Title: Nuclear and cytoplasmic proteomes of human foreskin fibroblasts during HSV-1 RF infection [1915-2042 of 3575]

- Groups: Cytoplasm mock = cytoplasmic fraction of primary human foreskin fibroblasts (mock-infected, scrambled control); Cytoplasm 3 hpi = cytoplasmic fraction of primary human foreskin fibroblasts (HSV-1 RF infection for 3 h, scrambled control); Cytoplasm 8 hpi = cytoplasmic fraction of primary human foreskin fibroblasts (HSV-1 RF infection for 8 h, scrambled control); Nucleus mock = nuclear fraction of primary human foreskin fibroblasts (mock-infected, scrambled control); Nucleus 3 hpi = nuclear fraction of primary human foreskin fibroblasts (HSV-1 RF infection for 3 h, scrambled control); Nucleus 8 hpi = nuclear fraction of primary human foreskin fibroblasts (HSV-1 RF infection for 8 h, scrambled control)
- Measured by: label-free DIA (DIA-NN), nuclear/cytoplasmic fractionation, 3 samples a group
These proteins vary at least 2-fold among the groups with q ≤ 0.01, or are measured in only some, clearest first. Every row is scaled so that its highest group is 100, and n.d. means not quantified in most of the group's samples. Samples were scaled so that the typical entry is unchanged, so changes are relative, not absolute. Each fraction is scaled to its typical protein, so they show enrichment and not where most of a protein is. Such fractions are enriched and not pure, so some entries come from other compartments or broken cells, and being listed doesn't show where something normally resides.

{"gene": "EPG5", "Cytoplasm mock": 96, "Cytoplasm 3 hpi": 95, "Cytoplasm 8 hpi": 100, "Nucleus mock": 37, "Nucleus 3 hpi": 30, "Nucleus 8 hpi": 36}
{"gene": "RABGEF1", "Cytoplasm mock": 90, "Cytoplasm 3 hpi": 100, "Cytoplasm 8 hpi": 81, "Nucleus mock": 19, "Nucleus 3 hpi": "n.d.", "Nucleus 8 hpi": "n.d."}
{"gene": "HMGN4", "Cytoplasm mock": 16, "Cytoplasm 3 hpi": 12, "Cytoplasm 8 hpi": 18, "Nucleus mock": 89, "Nucleus 3 hpi": 76, "Nucleus 8 hpi": 100}
{"gene": "DLAT", "Cytoplasm mock": 96, "Cytoplasm 3 hpi": 100, "Cytoplasm 8 hpi": 93, "Nucleus mock": 24, "Nucleus 3 hpi": 16, "Nucleus 8 hpi": 26}
{"gene": "TENT2", "Cytoplasm mock": "n.d.", "Cytoplasm 3 hpi": "n.d.", "Cytoplasm 8 hpi": "n.d.", "Nucleus mock": 100, "Nucleus 3 hpi": 92, "Nucleus 8 hpi": 22}
{"gene": "DVL2", "Cytoplasm mock": 61, "Cytoplasm 3 hpi": 67, "Cytoplasm 8 hpi": 64, "Nucleus mock": 28, "Nucleus 3 hpi": "n.d.", "Nucleus 8 hpi": 100}
{"gene": "FAM8A1", "Cytoplasm mock": 99, "Cytoplasm 3 hpi": 100, "Cytoplasm 8 hpi": 95, "Nucleus mock": 17, "Nucleus 3 hpi": "n.d.", "Nucleus 8 hpi": "n.d."}
{"gene": "TSG101", "Cytoplasm mock": 91, "Cytoplasm 3 hpi": 100, "Cytoplasm 8 hpi": 83, "Nucleus mock": 39, "Nucleus 3 hpi": 25, "Nucleus 8 hpi": 33}
{"gene": "ZDHHC8", "Cytoplasm mock": 20, "Cytoplasm 3 hpi": "n.d.", "Cytoplasm 8 hpi": "n.d.", "Nucleus mock": 100, "Nucleus 3 hpi": 96, "Nucleus 8 hpi": 61}
{"gene": "SMTN", "Cytoplasm mock": 55, "Cytoplasm 3 hpi": 55, "Cytoplasm 8 hpi": 64, "Nucleus mock": 26, "Nucleus 3 hpi": 61, "Nucleus 8 hpi": 100}
{"gene": "PSMC6", "Cytoplasm mock": 35, "Cytoplasm 3 hpi": 37, "Cytoplasm 8 hpi": 40, "Nucleus mock": 94, "Nucleus 3 hpi": 100, "Nucleus 8 hpi": 47}
{"gene": "WLS", "Cytoplasm mock": 37, "Cytoplasm 3 hpi": 36, "Cytoplasm 8 hpi": 36, "Nucleus mock": 100, "Nucleus 3 hpi": 80, "Nucleus 8 hpi": 74}
{"gene": "CDK4", "Cytoplasm mock": 100, "Cytoplasm 3 hpi": 90, "Cytoplasm 8 hpi": 66, "Nucleus mock": 21, "Nucleus 3 hpi": "n.d.", "Nucleus 8 hpi": "n.d."}
{"gene": "FRMD4A", "Cytoplasm mock": 82, "Cytoplasm 3 hpi": 100, "Cytoplasm 8 hpi": 65, "Nucleus mock": 18, "Nucleus 3 hpi": "n.d.", "Nucleus 8 hpi": "n.d."}
{"gene": "DHCR24", "Cytoplasm mock": 95, "Cytoplasm 3 hpi": 84, "Cytoplasm 8 hpi": 100, "Nucleus mock": 35, "Nucleus 3 hpi": 35, "Nucleus 8 hpi": 28}
{"gene": "PTGES2", "Cytoplasm mock": 61, "Cytoplasm 3 hpi": 61, "Cytoplasm 8 hpi": 64, "Nucleus mock": 7, "Nucleus 3 hpi": 22, "Nucleus 8 hpi": 100}
{"gene": "PSMC2", "Cytoplasm mock": 37, "Cytoplasm 3 hpi": 39, "Cytoplasm 8 hpi": 43, "Nucleus mock": 98, "Nucleus 3 hpi": 100, "Nucleus 8 hpi": 46}
{"gene": "HUWE1", "Cytoplasm mock": 97, "Cytoplasm 3 hpi": 90, "Cytoplasm 8 hpi": 100, "Nucleus mock": 73, "Nucleus 3 hpi": 72, "Nucleus 8 hpi": 34}
{"gene": "POTEKP", "Cytoplasm mock": 23, "Cytoplasm 3 hpi": 18, "Cytoplasm 8 hpi": 27, "Nucleus mock": 71, "Nucleus 3 hpi": 71, "Nucleus 8 hpi": 100}
{"gene": "ZFP36", "Cytoplasm mock": "n.d.", "Cytoplasm 3 hpi": 84, "Cytoplasm 8 hpi": 100, "Nucleus mock": "n.d.", "Nucleus 3 hpi": 18, "Nucleus 8 hpi": "n.d."}
{"gene": "LARP1", "Cytoplasm mock": 92, "Cytoplasm 3 hpi": 100, "Cytoplasm 8 hpi": 87, "Nucleus mock": 50, "Nucleus 3 hpi": 30, "Nucleus 8 hpi": 72}
{"gene": "CTNNBL1", "Cytoplasm mock": 34, "Cytoplasm 3 hpi": 39, "Cytoplasm 8 hpi": 38, "Nucleus mock": 100, "Nucleus 3 hpi": 84, "Nucleus 8 hpi": 50}
{"gene": "METTL13", "Cytoplasm mock": 98, "Cytoplasm 3 hpi": 90, "Cytoplasm 8 hpi": 100, "Nucleus mock": "n.d.", "Nucleus 3 hpi": "n.d.", "Nucleus 8 hpi": 17}
{"gene": "ELOVL1", "Cytoplasm mock": 100, "Cytoplasm 3 hpi": 70, "Cytoplasm 8 hpi": 98, "Nucleus mock": 17, "Nucleus 3 hpi": 17, "Nucleus 8 hpi": 20}
{"gene": "ABCF2", "Cytoplasm mock": 100, "Cytoplasm 3 hpi": 99, "Cytoplasm 8 hpi": 92, "Nucleus mock": 36, "Nucleus 3 hpi": 16, "Nucleus 8 hpi": 42}
{"gene": "MSL1", "Cytoplasm mock": 68, "Cytoplasm 3 hpi": 78, "Cytoplasm 8 hpi": 100, "Nucleus mock": 10, "Nucleus 3 hpi": 17, "Nucleus 8 hpi": 10}
{"gene": "AURKA", "Cytoplasm mock": 22, "Cytoplasm 3 hpi": 26, "Cytoplasm 8 hpi": 27, "Nucleus mock": 41, "Nucleus 3 hpi": 58, "Nucleus 8 hpi": 100}
{"gene": "NHERF2", "Cytoplasm mock": 39, "Cytoplasm 3 hpi": 39, "Cytoplasm 8 hpi": 38, "Nucleus mock": 84, "Nucleus 3 hpi": 96, "Nucleus 8 hpi": 100}
{"gene": "C1orf198", "Cytoplasm mock": 100, "Cytoplasm 3 hpi": 98, "Cytoplasm 8 hpi": 98, "Nucleus mock": 41, "Nucleus 3 hpi": 36, "Nucleus 8 hpi": 35}
{"gene": "PSMC3", "Cytoplasm mock": 38, "Cytoplasm 3 hpi": 41, "Cytoplasm 8 hpi": 42, "Nucleus mock": 92, "Nucleus 3 hpi": 100, "Nucleus 8 hpi": 48}
{"gene": "FKBP8", "Cytoplasm mock": 42, "Cytoplasm 3 hpi": 41, "Cytoplasm 8 hpi": 36, "Nucleus mock": 81, "Nucleus 3 hpi": 84, "Nucleus 8 hpi": 100}
{"gene": "EIF2S1", "Cytoplasm mock": 92, "Cytoplasm 3 hpi": 100, "Cytoplasm 8 hpi": 85, "Nucleus mock": 45, "Nucleus 3 hpi": 30, "Nucleus 8 hpi": 54}
{"gene": "DNAJB11", "Cytoplasm mock": 90, "Cytoplasm 3 hpi": 100, "Cytoplasm 8 hpi": 91, "Nucleus mock": 24, "Nucleus 3 hpi": 31, "Nucleus 8 hpi": 29}
{"gene": "CSK", "Cytoplasm mock": 100, "Cytoplasm 3 hpi": 89, "Cytoplasm 8 hpi": 99, "Nucleus mock": 26, "Nucleus 3 hpi": 30, "Nucleus 8 hpi": 26}
{"gene": "MBNL1", "Cytoplasm mock": 35, "Cytoplasm 3 hpi": 34, "Cytoplasm 8 hpi": 32, "Nucleus mock": 81, "Nucleus 3 hpi": 100, "Nucleus 8 hpi": 100}
{"gene": "GNPAT", "Cytoplasm mock": 88, "Cytoplasm 3 hpi": 87, "Cytoplasm 8 hpi": 100, "Nucleus mock": 20, "Nucleus 3 hpi": "n.d.", "Nucleus 8 hpi": "n.d."}
{"gene": "RAB34", "Cytoplasm mock": 97, "Cytoplasm 3 hpi": 100, "Cytoplasm 8 hpi": 95, "Nucleus mock": 33, "Nucleus 3 hpi": 33, "Nucleus 8 hpi": 43}
{"gene": "RPA2", "Cytoplasm mock": 25, "Cytoplasm 3 hpi": 24, "Cytoplasm 8 hpi": 18, "Nucleus mock": 39, "Nucleus 3 hpi": 45, "Nucleus 8 hpi": 100}
{"gene": "PKN1", "Cytoplasm mock": 99, "Cytoplasm 3 hpi": 100, "Cytoplasm 8 hpi": 95, "Nucleus mock": 17, "Nucleus 3 hpi": "n.d.", "Nucleus 8 hpi": "n.d."}
{"gene": "PIP5K1A", "Cytoplasm mock": 25, "Cytoplasm 3 hpi": 17, "Cytoplasm 8 hpi": 32, "Nucleus mock": 87, "Nucleus 3 hpi": 100, "Nucleus 8 hpi": 33}
{"gene": "PSMD4", "Cytoplasm mock": 38, "Cytoplasm 3 hpi": 37, "Cytoplasm 8 hpi": 40, "Nucleus mock": 87, "Nucleus 3 hpi": 100, "Nucleus 8 hpi": 42}
{"gene": "CEP120", "Cytoplasm mock": 22, "Cytoplasm 3 hpi": "n.d.", "Cytoplasm 8 hpi": 18, "Nucleus mock": 100, "Nucleus 3 hpi": 76, "Nucleus 8 hpi": 53}
{"gene": "MIER1", "Cytoplasm mock": 18, "Cytoplasm 3 hpi": 15, "Cytoplasm 8 hpi": 20, "Nucleus mock": 100, "Nucleus 3 hpi": 89, "Nucleus 8 hpi": 43}
{"gene": "LGALS1", "Cytoplasm mock": 41, "Cytoplasm 3 hpi": 37, "Cytoplasm 8 hpi": 45, "Nucleus mock": 91, "Nucleus 3 hpi": 97, "Nucleus 8 hpi": 100}
{"gene": "GORAB", "Cytoplasm mock": 34, "Cytoplasm 3 hpi": 40, "Cytoplasm 8 hpi": 20, "Nucleus mock": 91, "Nucleus 3 hpi": 84, "Nucleus 8 hpi": 100}
{"gene": "PDLIM7", "Cytoplasm mock": 100, "Cytoplasm 3 hpi": 81, "Cytoplasm 8 hpi": 99, "Nucleus mock": 35, "Nucleus 3 hpi": 42, "Nucleus 8 hpi": 41}
{"gene": "RFC5", "Cytoplasm mock": 36, "Cytoplasm 3 hpi": 33, "Cytoplasm 8 hpi": 45, "Nucleus mock": 100, "Nucleus 3 hpi": 94, "Nucleus 8 hpi": 57}
{"gene": "SYF2", "Cytoplasm mock": "n.d.", "Cytoplasm 3 hpi": "n.d.", "Cytoplasm 8 hpi": 19, "Nucleus mock": 100, "Nucleus 3 hpi": 78, "Nucleus 8 hpi": 47}
{"gene": "FBXO11", "Cytoplasm mock": "n.d.", "Cytoplasm 3 hpi": "n.d.", "Cytoplasm 8 hpi": 100, "Nucleus mock": 23, "Nucleus 3 hpi": 23, "Nucleus 8 hpi": 13}
{"gene": "PSMD14", "Cytoplasm mock": 39, "Cytoplasm 3 hpi": 31, "Cytoplasm 8 hpi": 40, "Nucleus mock": 100, "Nucleus 3 hpi": 99, "Nucleus 8 hpi": 37}
{"gene": "ABHD16A", "Cytoplasm mock": 30, "Cytoplasm 3 hpi": 28, "Cytoplasm 8 hpi": 31, "Nucleus mock": 100, "Nucleus 3 hpi": "n.d.", "Nucleus 8 hpi": "n.d."}
{"gene": "JPT2", "Cytoplasm mock": 69, "Cytoplasm 3 hpi": 100, "Cytoplasm 8 hpi": 67, "Nucleus mock": "n.d.", "Nucleus 3 hpi": "n.d.", "Nucleus 8 hpi": 13}
{"gene": "USP10", "Cytoplasm mock": 95, "Cytoplasm 3 hpi": 89, "Cytoplasm 8 hpi": 100, "Nucleus mock": 17, "Nucleus 3 hpi": "n.d.", "Nucleus 8 hpi": 26}
{"gene": "CD2BP2", "Cytoplasm mock": 56, "Cytoplasm 3 hpi": 56, "Cytoplasm 8 hpi": 55, "Nucleus mock": 100, "Nucleus 3 hpi": 96, "Nucleus 8 hpi": 28}
{"gene": "PLOD1", "Cytoplasm mock": 100, "Cytoplasm 3 hpi": 86, "Cytoplasm 8 hpi": 87, "Nucleus mock": 35, "Nucleus 3 hpi": 32, "Nucleus 8 hpi": 62}
{"gene": "TEX264", "Cytoplasm mock": 100, "Cytoplasm 3 hpi": 93, "Cytoplasm 8 hpi": 90, "Nucleus mock": "n.d.", "Nucleus 3 hpi": "n.d.", "Nucleus 8 hpi": 21}
{"gene": "EIF3E", "Cytoplasm mock": 94, "Cytoplasm 3 hpi": 96, "Cytoplasm 8 hpi": 100, "Nucleus mock": 52, "Nucleus 3 hpi": 32, "Nucleus 8 hpi": 68}
{"gene": "PSMC4", "Cytoplasm mock": 37, "Cytoplasm 3 hpi": 41, "Cytoplasm 8 hpi": 44, "Nucleus mock": 100, "Nucleus 3 hpi": 99, "Nucleus 8 hpi": 44}
{"gene": "RANBP10", "Cytoplasm mock": 24, "Cytoplasm 3 hpi": 21, "Cytoplasm 8 hpi": 25, "Nucleus mock": 86, "Nucleus 3 hpi": 100, "Nucleus 8 hpi": 39}
{"gene": "ADRM1", "Cytoplasm mock": 44, "Cytoplasm 3 hpi": 46, "Cytoplasm 8 hpi": 57, "Nucleus mock": 100, "Nucleus 3 hpi": 97, "Nucleus 8 hpi": 37}
{"gene": "CAT", "Cytoplasm mock": 97, "Cytoplasm 3 hpi": 100, "Cytoplasm 8 hpi": 97, "Nucleus mock": 21, "Nucleus 3 hpi": 21, "Nucleus 8 hpi": 17}
{"gene": "SCAI", "Cytoplasm mock": "n.d.", "Cytoplasm 3 hpi": "n.d.", "Cytoplasm 8 hpi": 9, "Nucleus mock": 70, "Nucleus 3 hpi": 100, "Nucleus 8 hpi": 67}
{"gene": "SP3", "Cytoplasm mock": 13, "Cytoplasm 3 hpi": 10, "Cytoplasm 8 hpi": "n.d.", "Nucleus mock": 29, "Nucleus 3 hpi": "n.d.", "Nucleus 8 hpi": 100}
{"gene": "PSIP1", "Cytoplasm mock": 37, "Cytoplasm 3 hpi": 36, "Cytoplasm 8 hpi": 35, "Nucleus mock": 77, "Nucleus 3 hpi": 82, "Nucleus 8 hpi": 100}
{"gene": "RAB23", "Cytoplasm mock": 95, "Cytoplasm 3 hpi": 100, "Cytoplasm 8 hpi": 96, "Nucleus mock": 35, "Nucleus 3 hpi": 31, "Nucleus 8 hpi": 40}
{"gene": "PRKACB", "Cytoplasm mock": 98, "Cytoplasm 3 hpi": 89, "Cytoplasm 8 hpi": 100, "Nucleus mock": 23, "Nucleus 3 hpi": 37, "Nucleus 8 hpi": 23}
{"gene": "MRPL21", "Cytoplasm mock": 96, "Cytoplasm 3 hpi": 99, "Cytoplasm 8 hpi": 100, "Nucleus mock": 33, "Nucleus 3 hpi": "n.d.", "Nucleus 8 hpi": 32}
{"gene": "SERF2", "Cytoplasm mock": 100, "Cytoplasm 3 hpi": 90, "Cytoplasm 8 hpi": 42, "Nucleus mock": 24, "Nucleus 3 hpi": "n.d.", "Nucleus 8 hpi": 18}
{"gene": "TRAPPC3", "Cytoplasm mock": 100, "Cytoplasm 3 hpi": 91, "Cytoplasm 8 hpi": 90, "Nucleus mock": 20, "Nucleus 3 hpi": "n.d.", "Nucleus 8 hpi": 52}
{"gene": "RPA1", "Cytoplasm mock": 33, "Cytoplasm 3 hpi": 34, "Cytoplasm 8 hpi": 31, "Nucleus mock": 42, "Nucleus 3 hpi": 34, "Nucleus 8 hpi": 100}
{"gene": "WASHC2A/WASHC2C", "Cytoplasm mock": 83, "Cytoplasm 3 hpi": 100, "Cytoplasm 8 hpi": 93, "Nucleus mock": 12, "Nucleus 3 hpi": "n.d.", "Nucleus 8 hpi": "n.d."}
{"gene": "NPC1", "Cytoplasm mock": 92, "Cytoplasm 3 hpi": 88, "Cytoplasm 8 hpi": 100, "Nucleus mock": 46, "Nucleus 3 hpi": 31, "Nucleus 8 hpi": 43}
{"gene": "TBC1D15", "Cytoplasm mock": 92, "Cytoplasm 3 hpi": 100, "Cytoplasm 8 hpi": 100, "Nucleus mock": 22, "Nucleus 3 hpi": 20, "Nucleus 8 hpi": 28}
{"gene": "TAOK3", "Cytoplasm mock": 97, "Cytoplasm 3 hpi": 91, "Cytoplasm 8 hpi": 100, "Nucleus mock": 31, "Nucleus 3 hpi": "n.d.", "Nucleus 8 hpi": 12}
{"gene": "NCKAP1", "Cytoplasm mock": 100, "Cytoplasm 3 hpi": 89, "Cytoplasm 8 hpi": 93, "Nucleus mock": 36, "Nucleus 3 hpi": 41, "Nucleus 8 hpi": 37}
{"gene": "WFS1", "Cytoplasm mock": 34, "Cytoplasm 3 hpi": 40, "Cytoplasm 8 hpi": 37, "Nucleus mock": 83, "Nucleus 3 hpi": 72, "Nucleus 8 hpi": 100}
{"gene": "PIGK", "Cytoplasm mock": 95, "Cytoplasm 3 hpi": 99, "Cytoplasm 8 hpi": 100, "Nucleus mock": 31, "Nucleus 3 hpi": 21, "Nucleus 8 hpi": 27}
{"gene": "CSNK2B", "Cytoplasm mock": 41, "Cytoplasm 3 hpi": 39, "Cytoplasm 8 hpi": 35, "Nucleus mock": 88, "Nucleus 3 hpi": 100, "Nucleus 8 hpi": 75}
{"gene": "KAT6A", "Cytoplasm mock": "n.d.", "Cytoplasm 3 hpi": "n.d.", "Cytoplasm 8 hpi": "n.d.", "Nucleus mock": 100, "Nucleus 3 hpi": 90, "Nucleus 8 hpi": 16}
{"gene": "SNRPA", "Cytoplasm mock": 31, "Cytoplasm 3 hpi": 28, "Cytoplasm 8 hpi": 36, "Nucleus mock": 98, "Nucleus 3 hpi": 100, "Nucleus 8 hpi": 59}
{"gene": "PMPCB", "Cytoplasm mock": 99, "Cytoplasm 3 hpi": 100, "Cytoplasm 8 hpi": 100, "Nucleus mock": 16, "Nucleus 3 hpi": "n.d.", "Nucleus 8 hpi": "n.d."}
{"gene": "TMOD2", "Cytoplasm mock": 28, "Cytoplasm 3 hpi": 31, "Cytoplasm 8 hpi": 30, "Nucleus mock": 100, "Nucleus 3 hpi": 81, "Nucleus 8 hpi": 99}
{"gene": "TXNIP", "Cytoplasm mock": 23, "Cytoplasm 3 hpi": 22, "Cytoplasm 8 hpi": "n.d.", "Nucleus mock": 100, "Nucleus 3 hpi": 47, "Nucleus 8 hpi": 35}
{"gene": "CCDC66", "Cytoplasm mock": 10, "Cytoplasm 3 hpi": 11, "Cytoplasm 8 hpi": "n.d.", "Nucleus mock": 43, "Nucleus 3 hpi": 70, "Nucleus 8 hpi": 100}
{"gene": "ARHGEF2", "Cytoplasm mock": 99, "Cytoplasm 3 hpi": 100, "Cytoplasm 8 hpi": 89, "Nucleus mock": 33, "Nucleus 3 hpi": 26, "Nucleus 8 hpi": 42}
{"gene": "GYG1", "Cytoplasm mock": 96, "Cytoplasm 3 hpi": 100, "Cytoplasm 8 hpi": 98, "Nucleus mock": 18, "Nucleus 3 hpi": "n.d.", "Nucleus 8 hpi": 17}
{"gene": "ARHGEF7", "Cytoplasm mock": 92, "Cytoplasm 3 hpi": 100, "Cytoplasm 8 hpi": 84, "Nucleus mock": 26, "Nucleus 3 hpi": 31, "Nucleus 8 hpi": 33}
{"gene": "EIF3D", "Cytoplasm mock": 100, "Cytoplasm 3 hpi": 83, "Cytoplasm 8 hpi": 90, "Nucleus mock": 55, "Nucleus 3 hpi": 32, "Nucleus 8 hpi": 66}
{"gene": "NT5DC2", "Cytoplasm mock": 93, "Cytoplasm 3 hpi": 87, "Cytoplasm 8 hpi": 100, "Nucleus mock": 36, "Nucleus 3 hpi": "n.d.", "Nucleus 8 hpi": 28}
{"gene": "CDK12", "Cytoplasm mock": 18, "Cytoplasm 3 hpi": "n.d.", "Cytoplasm 8 hpi": "n.d.", "Nucleus mock": 47, "Nucleus 3 hpi": 100, "Nucleus 8 hpi": "n.d."}
{"gene": "GNL1", "Cytoplasm mock": 88, "Cytoplasm 3 hpi": 100, "Cytoplasm 8 hpi": 100, "Nucleus mock": 17, "Nucleus 3 hpi": 20, "Nucleus 8 hpi": 26}
{"gene": "DSEL", "Cytoplasm mock": 18, "Cytoplasm 3 hpi": "n.d.", "Cytoplasm 8 hpi": "n.d.", "Nucleus mock": 100, "Nucleus 3 hpi": 70, "Nucleus 8 hpi": 63}
{"gene": "MYO5A", "Cytoplasm mock": 37, "Cytoplasm 3 hpi": 41, "Cytoplasm 8 hpi": 42, "Nucleus mock": 100, "Nucleus 3 hpi": 81, "Nucleus 8 hpi": 100}
{"gene": "NELFB", "Cytoplasm mock": 95, "Cytoplasm 3 hpi": 90, "Cytoplasm 8 hpi": 100, "Nucleus mock": 23, "Nucleus 3 hpi": 17, "Nucleus 8 hpi": "n.d."}
{"gene": "BRD1", "Cytoplasm mock": 14, "Cytoplasm 3 hpi": "n.d.", "Cytoplasm 8 hpi": 28, "Nucleus mock": 100, "Nucleus 3 hpi": 97, "Nucleus 8 hpi": 61}
{"gene": "ABCD1", "Cytoplasm mock": 29, "Cytoplasm 3 hpi": 32, "Cytoplasm 8 hpi": 33, "Nucleus mock": 97, "Nucleus 3 hpi": 92, "Nucleus 8 hpi": 100}
{"gene": "SMC1B", "Cytoplasm mock": 17, "Cytoplasm 3 hpi": "n.d.", "Cytoplasm 8 hpi": 9, "Nucleus mock": 81, "Nucleus 3 hpi": 91, "Nucleus 8 hpi": 100}
{"gene": "ESYT2", "Cytoplasm mock": 94, "Cytoplasm 3 hpi": 93, "Cytoplasm 8 hpi": 100, "Nucleus mock": 45, "Nucleus 3 hpi": 33, "Nucleus 8 hpi": 37}
{"gene": "PSMD6", "Cytoplasm mock": 39, "Cytoplasm 3 hpi": 42, "Cytoplasm 8 hpi": 49, "Nucleus mock": 90, "Nucleus 3 hpi": 100, "Nucleus 8 hpi": 46}
{"gene": "SEC24A", "Cytoplasm mock": 91, "Cytoplasm 3 hpi": 90, "Cytoplasm 8 hpi": 100, "Nucleus mock": 17, "Nucleus 3 hpi": 11, "Nucleus 8 hpi": 20}
{"gene": "PCNP", "Cytoplasm mock": 89, "Cytoplasm 3 hpi": 100, "Cytoplasm 8 hpi": 94, "Nucleus mock": 22, "Nucleus 3 hpi": 25, "Nucleus 8 hpi": 29}
{"gene": "PXDN", "Cytoplasm mock": 66, "Cytoplasm 3 hpi": 63, "Cytoplasm 8 hpi": 37, "Nucleus mock": 96, "Nucleus 3 hpi": 100, "Nucleus 8 hpi": 98}
{"gene": "SUCLG1", "Cytoplasm mock": 100, "Cytoplasm 3 hpi": 100, "Cytoplasm 8 hpi": 97, "Nucleus mock": 19, "Nucleus 3 hpi": "n.d.", "Nucleus 8 hpi": "n.d."}
{"gene": "MICU1", "Cytoplasm mock": 37, "Cytoplasm 3 hpi": 29, "Cytoplasm 8 hpi": 37, "Nucleus mock": 88, "Nucleus 3 hpi": 83, "Nucleus 8 hpi": 100}
{"gene": "ACSL4", "Cytoplasm mock": 100, "Cytoplasm 3 hpi": 86, "Cytoplasm 8 hpi": 74, "Nucleus mock": 26, "Nucleus 3 hpi": "n.d.", "Nucleus 8 hpi": 26}
{"gene": "CHMP4B", "Cytoplasm mock": 100, "Cytoplasm 3 hpi": 96, "Cytoplasm 8 hpi": 98, "Nucleus mock": 37, "Nucleus 3 hpi": 32, "Nucleus 8 hpi": 71}
{"gene": "PFKM", "Cytoplasm mock": 100, "Cytoplasm 3 hpi": 97, "Cytoplasm 8 hpi": 99, "Nucleus mock": 27, "Nucleus 3 hpi": "n.d.", "Nucleus 8 hpi": "n.d."}
{"gene": "PNPT1", "Cytoplasm mock": 97, "Cytoplasm 3 hpi": 98, "Cytoplasm 8 hpi": 100, "Nucleus mock": 28, "Nucleus 3 hpi": "n.d.", "Nucleus 8 hpi": "n.d."}
{"gene": "PANK4", "Cytoplasm mock": 89, "Cytoplasm 3 hpi": 84, "Cytoplasm 8 hpi": 100, "Nucleus mock": 6, "Nucleus 3 hpi": "n.d.", "Nucleus 8 hpi": "n.d."}
{"gene": "MRPL40", "Cytoplasm mock": 92, "Cytoplasm 3 hpi": 100, "Cytoplasm 8 hpi": 94, "Nucleus mock": 33, "Nucleus 3 hpi": 22, "Nucleus 8 hpi": 25}
{"gene": "SERPINE1", "Cytoplasm mock": 100, "Cytoplasm 3 hpi": 33, "Cytoplasm 8 hpi": 15, "Nucleus mock": 28, "Nucleus 3 hpi": 20, "Nucleus 8 hpi": 15}
{"gene": "HSDL2", "Cytoplasm mock": 92, "Cytoplasm 3 hpi": 100, "Cytoplasm 8 hpi": 93, "Nucleus mock": 11, "Nucleus 3 hpi": "n.d.", "Nucleus 8 hpi": "n.d."}
{"gene": "VPS16", "Cytoplasm mock": 89, "Cytoplasm 3 hpi": 91, "Cytoplasm 8 hpi": 100, "Nucleus mock": 42, "Nucleus 3 hpi": 41, "Nucleus 8 hpi": 40}
{"gene": "RPS27/RPS27L", "Cytoplasm mock": 41, "Cytoplasm 3 hpi": 26, "Cytoplasm 8 hpi": 32, "Nucleus mock": 70, "Nucleus 3 hpi": 80, "Nucleus 8 hpi": 100}
{"gene": "TMEM63B", "Cytoplasm mock": 25, "Cytoplasm 3 hpi": 29, "Cytoplasm 8 hpi": 24, "Nucleus mock": 63, "Nucleus 3 hpi": 89, "Nucleus 8 hpi": 100}
{"gene": "ARMCX3", "Cytoplasm mock": 37, "Cytoplasm 3 hpi": 38, "Cytoplasm 8 hpi": 39, "Nucleus mock": 82, "Nucleus 3 hpi": 87, "Nucleus 8 hpi": 100}
{"gene": "EIF4E", "Cytoplasm mock": 98, "Cytoplasm 3 hpi": 91, "Cytoplasm 8 hpi": 100, "Nucleus mock": 22, "Nucleus 3 hpi": "n.d.", "Nucleus 8 hpi": 28}
{"gene": "TXNDC12", "Cytoplasm mock": 100, "Cytoplasm 3 hpi": 92, "Cytoplasm 8 hpi": 93, "Nucleus mock": 11, "Nucleus 3 hpi": "n.d.", "Nucleus 8 hpi": 18}
{"gene": "NBAS", "Cytoplasm mock": 100, "Cytoplasm 3 hpi": 82, "Cytoplasm 8 hpi": 98, "Nucleus mock": 29, "Nucleus 3 hpi": "n.d.", "Nucleus 8 hpi": "n.d."}
{"gene": "EP300/CREBBP", "Cytoplasm mock": 39, "Cytoplasm 3 hpi": 50, "Cytoplasm 8 hpi": 49, "Nucleus mock": 86, "Nucleus 3 hpi": 100, "Nucleus 8 hpi": 27}
{"gene": "SRSF11", "Cytoplasm mock": 100, "Cytoplasm 3 hpi": 71, "Cytoplasm 8 hpi": 87, "Nucleus mock": 26, "Nucleus 3 hpi": "n.d.", "Nucleus 8 hpi": 32}
{"gene": "EMC10", "Cytoplasm mock": 37, "Cytoplasm 3 hpi": 35, "Cytoplasm 8 hpi": 33, "Nucleus mock": 100, "Nucleus 3 hpi": 90, "Nucleus 8 hpi": 83}
{"gene": "SCD", "Cytoplasm mock": 100, "Cytoplasm 3 hpi": 89, "Cytoplasm 8 hpi": 49, "Nucleus mock": 43, "Nucleus 3 hpi": 32, "Nucleus 8 hpi": 30}
{"gene": "SUMO3", "Cytoplasm mock": 37, "Cytoplasm 3 hpi": 18, "Cytoplasm 8 hpi": "n.d.", "Nucleus mock": 56, "Nucleus 3 hpi": 85, "Nucleus 8 hpi": 100}
{"gene": "ACACA", "Cytoplasm mock": 100, "Cytoplasm 3 hpi": 92, "Cytoplasm 8 hpi": 98, "Nucleus mock": 16, "Nucleus 3 hpi": 32, "Nucleus 8 hpi": 24}
{"gene": "CNOT1", "Cytoplasm mock": 99, "Cytoplasm 3 hpi": 94, "Cytoplasm 8 hpi": 100, "Nucleus mock": 30, "Nucleus 3 hpi": 33, "Nucleus 8 hpi": 33}
{"gene": "RTRAF", "Cytoplasm mock": 99, "Cytoplasm 3 hpi": 99, "Cytoplasm 8 hpi": 100, "Nucleus mock": 43, "Nucleus 3 hpi": 33, "Nucleus 8 hpi": 38}
{"gene": "PSMD3", "Cytoplasm mock": 40, "Cytoplasm 3 hpi": 42, "Cytoplasm 8 hpi": 49, "Nucleus mock": 93, "Nucleus 3 hpi": 100, "Nucleus 8 hpi": 44}